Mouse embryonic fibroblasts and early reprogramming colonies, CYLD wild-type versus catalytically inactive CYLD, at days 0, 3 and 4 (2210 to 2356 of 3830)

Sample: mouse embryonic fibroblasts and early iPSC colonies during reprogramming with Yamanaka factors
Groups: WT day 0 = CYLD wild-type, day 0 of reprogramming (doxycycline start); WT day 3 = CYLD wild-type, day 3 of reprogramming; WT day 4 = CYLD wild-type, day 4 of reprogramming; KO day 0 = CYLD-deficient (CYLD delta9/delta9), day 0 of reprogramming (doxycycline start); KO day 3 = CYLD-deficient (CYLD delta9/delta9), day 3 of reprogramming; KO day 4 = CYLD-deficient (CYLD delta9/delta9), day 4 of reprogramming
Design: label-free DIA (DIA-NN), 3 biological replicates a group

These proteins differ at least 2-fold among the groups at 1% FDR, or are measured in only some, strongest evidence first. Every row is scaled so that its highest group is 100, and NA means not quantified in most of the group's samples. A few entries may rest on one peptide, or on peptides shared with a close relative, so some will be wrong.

Taf1c: WT day 0 = 20, WT day 3 = 72, WT day 4 = 49, KO day 0 = 100, KO day 3 = 66, KO day 4 = 85; Prdx3: WT day 0 = 38, WT day 3 = 53, WT day 4 = 58, KO day 0 = 74, KO day 3 = 98, KO day 4 = 100; Sorbs3: WT day 0 = 100, WT day 3 = 63, WT day 4 = 73, KO day 0 = 82, KO day 3 = 41, KO day 4 = 38; Camsap1: WT day 0 = 87, WT day 3 = 96, WT day 4 = 100, KO day 0 = 40, KO day 3 = 54, KO day 4 = 63; Tmc8: WT day 0 = NA, WT day 3 = 60, WT day 4 = 100, KO day 0 = NA, KO day 3 = 34, KO day 4 = 52; H1-2/H1-4/H1-5/…: WT day 0 = 50, WT day 3 = 61, WT day 4 = 44, KO day 0 = 68, KO day 3 = 98, KO day 4 = 100; Otub1: WT day 0 = 56, WT day 3 = 77, WT day 4 = 100, KO day 0 = 39, KO day 3 = 50, KO day 4 = 45; Cdkn1a: WT day 0 = 59, WT day 3 = 76, WT day 4 = 100, KO day 0 = 46, KO day 3 = 76, KO day 4 = 64; Agfg1: WT day 0 = 71, WT day 3 = 97, WT day 4 = 100, KO day 0 = 49, KO day 3 = 56, KO day 4 = 47; Babam1: WT day 0 = 65, WT day 3 = 95, WT day 4 = 100, KO day 0 = 46, KO day 3 = 63, KO day 4 = 62; Skic3: WT day 0 = 71, WT day 3 = 91, WT day 4 = 100, KO day 0 = 46, KO day 3 = 69, KO day 4 = 63; Itfg2: WT day 0 = NA, WT day 3 = 100, WT day 4 = 74, KO day 0 = NA, KO day 3 = 45, KO day 4 = 24; Ifrd1: WT day 0 = 100, WT day 3 = 99, WT day 4 = 73, KO day 0 = 40, KO day 3 = 33, KO day 4 = 43; Tefm: WT day 0 = 42, WT day 3 = 54, WT day 4 = 57, KO day 0 = 61, KO day 3 = 92, KO day 4 = 100; Myc: WT day 0 = NA, WT day 3 = 52, WT day 4 = 38, KO day 0 = NA, KO day 3 = 91, KO day 4 = 100; Dstn: WT day 0 = 100, WT day 3 = 66, WT day 4 = 89, KO day 0 = 39, KO day 3 = 42, KO day 4 = 34; Mapk1: WT day 0 = 67, WT day 3 = 100, WT day 4 = 93, KO day 0 = 41, KO day 3 = 54, KO day 4 = 48; Ttc39b: WT day 0 = 79, WT day 3 = 82, WT day 4 = 100, KO day 0 = 41, KO day 3 = 58, KO day 4 = 57; Rab21: WT day 0 = 86, WT day 3 = 45, WT day 4 = 49, KO day 0 = 100, KO day 3 = 62, KO day 4 = 59; Hirip3: WT day 0 = 48, WT day 3 = 100, WT day 4 = 77, KO day 0 = 49, KO day 3 = 40, KO day 4 = 40; Bcl7c: WT day 0 = 85, WT day 3 = 50, WT day 4 = 42, KO day 0 = 97, KO day 3 = 76, KO day 4 = 100; Tcf3: WT day 0 = 100, WT day 3 = 48, WT day 4 = 27, KO day 0 = 42, KO day 3 = 45, KO day 4 = 59; Abcc1: WT day 0 = 67, WT day 3 = 43, WT day 4 = 55, KO day 0 = 100, KO day 3 = 74, KO day 4 = 67; Pola1: WT day 0 = 91, WT day 3 = 100, WT day 4 = 91, KO day 0 = 42, KO day 3 = 57, KO day 4 = 59.
Chml: WT day 0 = 45, WT day 3 = 88, WT day 4 = 100, KO day 0 = NA, KO day 3 = 28, KO day 4 = 31; Mrpl58: WT day 0 = 42, WT day 3 = 58, WT day 4 = 55, KO day 0 = 57, KO day 3 = 84, KO day 4 = 100; Mob1b/Mob1a: WT day 0 = 64, WT day 3 = 100, WT day 4 = 79, KO day 0 = 38, KO day 3 = 43, KO day 4 = 38; Mrpl53: WT day 0 = 43, WT day 3 = 58, WT day 4 = 56, KO day 0 = 68, KO day 3 = 100, KO day 4 = 98; Crlf3: WT day 0 = 60, WT day 3 = 78, WT day 4 = 100, KO day 0 = 40, KO day 3 = 62, KO day 4 = 69; Galnt2: WT day 0 = 73, WT day 3 = 38, WT day 4 = 46, KO day 0 = 100, KO day 3 = 70, KO day 4 = 57; Commd2: WT day 0 = 100, WT day 3 = 90, WT day 4 = 97, KO day 0 = 36, KO day 3 = 47, KO day 4 = 52; Cep131: WT day 0 = 79, WT day 3 = 36, WT day 4 = 34, KO day 0 = 100, KO day 3 = 43, KO day 4 = 36; Ppp2r5c/Ppp2r5e/Ppp2r5b: WT day 0 = 33, WT day 3 = 100, WT day 4 = 86, KO day 0 = 45, KO day 3 = 75, KO day 4 = 63; Myadm: WT day 0 = 100, WT day 3 = 40, WT day 4 = 50, KO day 0 = 88, KO day 3 = 79, KO day 4 = 70; Mvd: WT day 0 = 100, WT day 3 = 70, WT day 4 = 87, KO day 0 = 38, KO day 3 = 43, KO day 4 = 40; Mto1: WT day 0 = 36, WT day 3 = 59, WT day 4 = 59, KO day 0 = 40, KO day 3 = 87, KO day 4 = 100; Rpa3: WT day 0 = 100, WT day 3 = 87, WT day 4 = 68, KO day 0 = 29, KO day 3 = 81, KO day 4 = 66; Atp2a2/Atp2a3: WT day 0 = 64, WT day 3 = 38, WT day 4 = 49, KO day 0 = 100, KO day 3 = 81, KO day 4 = 85; Polr2h: WT day 0 = 37, WT day 3 = 80, WT day 4 = 81, KO day 0 = 50, KO day 3 = 97, KO day 4 = 100; Rnf6: WT day 0 = 77, WT day 3 = 41, WT day 4 = 30, KO day 0 = 100, KO day 3 = 48, KO day 4 = 67; Iqsec2/Iqsec1: WT day 0 = 29, WT day 3 = 86, WT day 4 = 80, KO day 0 = 43, KO day 3 = 100, KO day 4 = 64; Lamtor3: WT day 0 = 100, WT day 3 = 44, WT day 4 = 41, KO day 0 = 84, KO day 3 = 43, KO day 4 = 46; Rtn3: WT day 0 = 46, WT day 3 = 35, WT day 4 = 37, KO day 0 = 100, KO day 3 = 90, KO day 4 = 71; Col4a2: WT day 0 = 53, WT day 3 = 42, WT day 4 = 32, KO day 0 = 74, KO day 3 = 100, KO day 4 = 57; Ube2g1: WT day 0 = 97, WT day 3 = 85, WT day 4 = 100, KO day 0 = NA, KO day 3 = 28, KO day 4 = NA; Ormdl3: WT day 0 = 44, WT day 3 = 41, WT day 4 = 39, KO day 0 = 89, KO day 3 = 100, KO day 4 = 77; Ephb4: WT day 0 = 68, WT day 3 = 63, WT day 4 = 44, KO day 0 = 100, KO day 3 = 91, KO day 4 = 82; Etfa: WT day 0 = 62, WT day 3 = 34, WT day 4 = 42, KO day 0 = 100, KO day 3 = 85, KO day 4 = 74.
H1-5: WT day 0 = 43, WT day 3 = 65, WT day 4 = 41, KO day 0 = 73, KO day 3 = 73, KO day 4 = 100; Gtf2f1: WT day 0 = 45, WT day 3 = 93, WT day 4 = 100, KO day 0 = 51, KO day 3 = 59, KO day 4 = 63; Nipsnap2: WT day 0 = 96, WT day 3 = 29, WT day 4 = 41, KO day 0 = 100, KO day 3 = 65, KO day 4 = 58; Rfc2: WT day 0 = 43, WT day 3 = 85, WT day 4 = 73, KO day 0 = 70, KO day 3 = 94, KO day 4 = 100; Snx12: WT day 0 = 89, WT day 3 = 93, WT day 4 = 100, KO day 0 = 45, KO day 3 = 51, KO day 4 = 48; Cul2: WT day 0 = 55, WT day 3 = 95, WT day 4 = 100, KO day 0 = 47, KO day 3 = 72, KO day 4 = 75; Ssr2: WT day 0 = 100, WT day 3 = 24, WT day 4 = 41, KO day 0 = 88, KO day 3 = 73, KO day 4 = 70; Stk26/Stk24: WT day 0 = 99, WT day 3 = 82, WT day 4 = 100, KO day 0 = 51, KO day 3 = 38, KO day 4 = 58; Eif4ebp1: WT day 0 = 97, WT day 3 = 100, WT day 4 = 86, KO day 0 = NA, KO day 3 = 37, KO day 4 = 31; Kif21b/Kif21a: WT day 0 = 28, WT day 3 = 100, WT day 4 = 92, KO day 0 = NA, KO day 3 = 52, KO day 4 = 62; Igsf8: WT day 0 = 30, WT day 3 = 67, WT day 4 = NA, KO day 0 = 48, KO day 3 = 98, KO day 4 = 100; Noc4l: WT day 0 = 44, WT day 3 = 63, WT day 4 = 54, KO day 0 = 49, KO day 3 = 93, KO day 4 = 100; Elp5: WT day 0 = 48, WT day 3 = 100, WT day 4 = 90, KO day 0 = NA, KO day 3 = 26, KO day 4 = 31; Magt1: WT day 0 = 96, WT day 3 = 37, WT day 4 = 43, KO day 0 = 100, KO day 3 = 72, KO day 4 = 78; Slc35e3: WT day 0 = 35, WT day 3 = 51, WT day 4 = 51, KO day 0 = 83, KO day 3 = 100, KO day 4 = 95; Dnajc8: WT day 0 = 77, WT day 3 = 88, WT day 4 = 100, KO day 0 = 47, KO day 3 = 45, KO day 4 = 45; Ctps2/Ctps1: WT day 0 = 81, WT day 3 = 91, WT day 4 = 100, KO day 0 = 40, KO day 3 = 51, KO day 4 = 48; Nemf: WT day 0 = 78, WT day 3 = 90, WT day 4 = 100, KO day 0 = 46, KO day 3 = 52, KO day 4 = 57; Ctsa: WT day 0 = 66, WT day 3 = 36, WT day 4 = 56, KO day 0 = 100, KO day 3 = 87, KO day 4 = 61; Slc30a7: WT day 0 = 65, WT day 3 = 40, WT day 4 = 53, KO day 0 = 100, KO day 3 = 72, KO day 4 = 65; Huwe1: WT day 0 = 81, WT day 3 = 96, WT day 4 = 100, KO day 0 = 50, KO day 3 = 64, KO day 4 = 65; Rbx1: WT day 0 = 20, WT day 3 = 100, WT day 4 = 69, KO day 0 = 42, KO day 3 = 35, KO day 4 = 38; Ugt1a7: WT day 0 = 36, WT day 3 = 49, WT day 4 = 66, KO day 0 = 59, KO day 3 = 100, KO day 4 = 94; Sec11c: WT day 0 = 37, WT day 3 = 44, WT day 4 = 69, KO day 0 = 76, KO day 3 = 100, KO day 4 = 89.
Iap: WT day 0 = 97, WT day 3 = 50, WT day 4 = 67, KO day 0 = 100, KO day 3 = 30, KO day 4 = 36; Sfxn2: WT day 0 = 69, WT day 3 = 43, WT day 4 = 34, KO day 0 = 100, KO day 3 = 83, KO day 4 = 67; Naf1: WT day 0 = 58, WT day 3 = 97, WT day 4 = 100, KO day 0 = 31, KO day 3 = 43, KO day 4 = 47; Rhobtb3: WT day 0 = 99, WT day 3 = NA, WT day 4 = NA, KO day 0 = 100, KO day 3 = 34, KO day 4 = 42; Npnt: WT day 0 = 59, WT day 3 = 30, WT day 4 = 33, KO day 0 = 66, KO day 3 = 89, KO day 4 = 100; Gtf2h3: WT day 0 = 38, WT day 3 = 55, WT day 4 = 61, KO day 0 = 46, KO day 3 = 88, KO day 4 = 100; Crls1: WT day 0 = 38, WT day 3 = 90, WT day 4 = 83, KO day 0 = 51, KO day 3 = 100, KO day 4 = 91; Itpk1: WT day 0 = NA, WT day 3 = 100, WT day 4 = 98, KO day 0 = NA, KO day 3 = 46, KO day 4 = 64; Znf296: WT day 0 = NA, WT day 3 = 38, WT day 4 = 33, KO day 0 = NA, KO day 3 = 51, KO day 4 = 100; Abcb1b: WT day 0 = 42, WT day 3 = 56, WT day 4 = 64, KO day 0 = 53, KO day 3 = 82, KO day 4 = 100; Pdgfrb: WT day 0 = 81, WT day 3 = 39, WT day 4 = 37, KO day 0 = 100, KO day 3 = 42, KO day 4 = 27; Stx17: WT day 0 = 92, WT day 3 = 49, WT day 4 = 50, KO day 0 = 100, KO day 3 = 48, KO day 4 = 42; Skic2: WT day 0 = 77, WT day 3 = 83, WT day 4 = 100, KO day 0 = 42, KO day 3 = 62, KO day 4 = 62; Pofut1: WT day 0 = 71, WT day 3 = 40, WT day 4 = 43, KO day 0 = 100, KO day 3 = 61, KO day 4 = 49; Adpgk: WT day 0 = 50, WT day 3 = 46, WT day 4 = 44, KO day 0 = 91, KO day 3 = 100, KO day 4 = 89; M6pr: WT day 0 = 66, WT day 3 = 38, WT day 4 = 55, KO day 0 = 100, KO day 3 = 72, KO day 4 = 76; Gipc1: WT day 0 = 100, WT day 3 = 69, WT day 4 = 100, KO day 0 = 53, KO day 3 = 48, KO day 4 = 42; Dctn1: WT day 0 = 100, WT day 3 = 77, WT day 4 = 80, KO day 0 = 90, KO day 3 = 60, KO day 4 = 47; Eya3: WT day 0 = 78, WT day 3 = 89, WT day 4 = 100, KO day 0 = 37, KO day 3 = 60, KO day 4 = 77; Ccdc50: WT day 0 = 41, WT day 3 = 100, WT day 4 = 85, KO day 0 = 54, KO day 3 = 55, KO day 4 = 57; Mlycd: WT day 0 = 100, WT day 3 = 24, WT day 4 = 37, KO day 0 = 69, KO day 3 = 57, KO day 4 = 50; Tcof1: WT day 0 = 42, WT day 3 = 68, WT day 4 = 65, KO day 0 = 64, KO day 3 = 82, KO day 4 = 100; Rnf13: WT day 0 = 49, WT day 3 = 41, WT day 4 = 49, KO day 0 = 100, KO day 3 = 71, KO day 4 = 55; Postn: WT day 0 = 67, WT day 3 = 27, WT day 4 = 21, KO day 0 = 100, KO day 3 = 94, KO day 4 = 70.
Ptpn21: WT day 0 = 52, WT day 3 = 99, WT day 4 = 100, KO day 0 = 30, KO day 3 = 62, KO day 4 = 72; Hspa4: WT day 0 = 62, WT day 3 = 95, WT day 4 = 100, KO day 0 = 47, KO day 3 = 54, KO day 4 = 48; Acot7: WT day 0 = 61, WT day 3 = 94, WT day 4 = 100, KO day 0 = 50, KO day 3 = 60, KO day 4 = 52; Nup107: WT day 0 = 49, WT day 3 = 63, WT day 4 = 63, KO day 0 = 71, KO day 3 = 90, KO day 4 = 100; Ndufb9: WT day 0 = 70, WT day 3 = 45, WT day 4 = 40, KO day 0 = 100, KO day 3 = 80, KO day 4 = 73; Plcg2: WT day 0 = NA, WT day 3 = 100, WT day 4 = 99, KO day 0 = NA, KO day 3 = 37, KO day 4 = 44; Acad11: WT day 0 = 61, WT day 3 = 28, WT day 4 = 46, KO day 0 = 100, KO day 3 = 59, KO day 4 = 64; Mrs2: WT day 0 = 100, WT day 3 = 35, WT day 4 = 50, KO day 0 = 90, KO day 3 = 81, KO day 4 = 93; Abr/Bcr: WT day 0 = 22, WT day 3 = 100, WT day 4 = 91, KO day 0 = 31, KO day 3 = 43, KO day 4 = 49; Rtf2: WT day 0 = 63, WT day 3 = 100, WT day 4 = 93, KO day 0 = 41, KO day 3 = 52, KO day 4 = 61; Ifi204: WT day 0 = 52, WT day 3 = 20, WT day 4 = 45, KO day 0 = 84, KO day 3 = 100, KO day 4 = 34; Polr1c: WT day 0 = 37, WT day 3 = 71, WT day 4 = 67, KO day 0 = 49, KO day 3 = 92, KO day 4 = 100; Mapk14: WT day 0 = 64, WT day 3 = 100, WT day 4 = 93, KO day 0 = 39, KO day 3 = 75, KO day 4 = 71; Atp5f1a: WT day 0 = 44, WT day 3 = 55, WT day 4 = 57, KO day 0 = 77, KO day 3 = 100, KO day 4 = 94; Phf3: WT day 0 = 95, WT day 3 = 46, WT day 4 = 48, KO day 0 = 100, KO day 3 = 52, KO day 4 = 58; Tnrc6b: WT day 0 = 91, WT day 3 = 83, WT day 4 = 100, KO day 0 = 73, KO day 3 = 47, KO day 4 = 44; Nop16: WT day 0 = 41, WT day 3 = 69, WT day 4 = 53, KO day 0 = 51, KO day 3 = 90, KO day 4 = 100; Akr1c13: WT day 0 = 99, WT day 3 = 77, WT day 4 = 100, KO day 0 = 43, KO day 3 = 55, KO day 4 = 49; Osbp: WT day 0 = 76, WT day 3 = 98, WT day 4 = 100, KO day 0 = 46, KO day 3 = 59, KO day 4 = 48; Camlg: WT day 0 = 52, WT day 3 = 56, WT day 4 = 35, KO day 0 = 100, KO day 3 = 66, KO day 4 = 72; Zdhhc6: WT day 0 = 39, WT day 3 = 63, WT day 4 = 54, KO day 0 = 59, KO day 3 = 97, KO day 4 = 100; Vti1b: WT day 0 = 54, WT day 3 = 41, WT day 4 = 43, KO day 0 = 100, KO day 3 = 66, KO day 4 = 58; Sec16a: WT day 0 = 100, WT day 3 = 69, WT day 4 = 91, KO day 0 = 61, KO day 3 = 52, KO day 4 = 45; Thoc7: WT day 0 = 53, WT day 3 = 49, WT day 4 = 49, KO day 0 = 100, KO day 3 = 70, KO day 4 = 80.
Acadvl: WT day 0 = 55, WT day 3 = 37, WT day 4 = 44, KO day 0 = 100, KO day 3 = 89, KO day 4 = 73; Sec23b: WT day 0 = 74, WT day 3 = 97, WT day 4 = 100, KO day 0 = 51, KO day 3 = 52, KO day 4 = 48; Vasp: WT day 0 = 98, WT day 3 = 68, WT day 4 = 100, KO day 0 = 60, KO day 3 = 53, KO day 4 = 46; Paip1: WT day 0 = 100, WT day 3 = 86, WT day 4 = 84, KO day 0 = 55, KO day 3 = 50, KO day 4 = 42; Hmgb3: WT day 0 = 100, WT day 3 = 99, WT day 4 = 84, KO day 0 = 46, KO day 3 = 39, KO day 4 = 43; Add3: WT day 0 = 24, WT day 3 = 69, WT day 4 = 67, KO day 0 = 48, KO day 3 = 100, KO day 4 = 72; Fars2: WT day 0 = 100, WT day 3 = 30, WT day 4 = 41, KO day 0 = 90, KO day 3 = 43, KO day 4 = 41; Tlcd3a: WT day 0 = NA, WT day 3 = 44, WT day 4 = 37, KO day 0 = 42, KO day 3 = 94, KO day 4 = 100; Cacna2d1: WT day 0 = 41, WT day 3 = 63, WT day 4 = 59, KO day 0 = 70, KO day 3 = 100, KO day 4 = 93; Tbc1d2: WT day 0 = 82, WT day 3 = 77, WT day 4 = 100, KO day 0 = 93, KO day 3 = 46, KO day 4 = 50; Cops2: WT day 0 = 67, WT day 3 = 100, WT day 4 = 94, KO day 0 = 48, KO day 3 = 59, KO day 4 = 51; Amot: WT day 0 = 52, WT day 3 = 42, WT day 4 = 26, KO day 0 = 100, KO day 3 = 55, KO day 4 = 41; Rps29: WT day 0 = 100, WT day 3 = 98, WT day 4 = 98, KO day 0 = 65, KO day 3 = 53, KO day 4 = 44; Afg2a: WT day 0 = 86, WT day 3 = 98, WT day 4 = 100, KO day 0 = 48, KO day 3 = 80, KO day 4 = 95; Arpc1b: WT day 0 = 100, WT day 3 = 63, WT day 4 = 71, KO day 0 = 71, KO day 3 = 54, KO day 4 = 47; Ubr3: WT day 0 = 74, WT day 3 = 84, WT day 4 = 100, KO day 0 = 32, KO day 3 = 43, KO day 4 = 42; Cyc1: WT day 0 = 44, WT day 3 = 55, WT day 4 = 53, KO day 0 = 85, KO day 3 = 97, KO day 4 = 100; Agap3: WT day 0 = 52, WT day 3 = 100, WT day 4 = 94, KO day 0 = 42, KO day 3 = 97, KO day 4 = 90; Sod2: WT day 0 = 37, WT day 3 = 42, WT day 4 = 60, KO day 0 = 53, KO day 3 = 100, KO day 4 = 87; Usp33: WT day 0 = 100, WT day 3 = 29, WT day 4 = 35, KO day 0 = 54, KO day 3 = 26, KO day 4 = 32; Cpsf7: WT day 0 = 97, WT day 3 = 41, WT day 4 = 50, KO day 0 = 100, KO day 3 = 52, KO day 4 = 50; Atp2b4: WT day 0 = 100, WT day 3 = 50, WT day 4 = 77, KO day 0 = 93, KO day 3 = 73, KO day 4 = 39; Aldh5a1: WT day 0 = 67, WT day 3 = 28, WT day 4 = 35, KO day 0 = 100, KO day 3 = 69, KO day 4 = 56; Atp6ap2: WT day 0 = 57, WT day 3 = 41, WT day 4 = 53, KO day 0 = 67, KO day 3 = 100, KO day 4 = 89.
Rnmt: WT day 0 = 48, WT day 3 = 91, WT day 4 = 100, KO day 0 = 55, KO day 3 = 66, KO day 4 = 71; Ddx55: WT day 0 = 51, WT day 3 = 80, WT day 4 = 75, KO day 0 = 45, KO day 3 = 80, KO day 4 = 100; Ppp2r5b: WT day 0 = 30, WT day 3 = 100, WT day 4 = 82, KO day 0 = 42, KO day 3 = 67, KO day 4 = 63.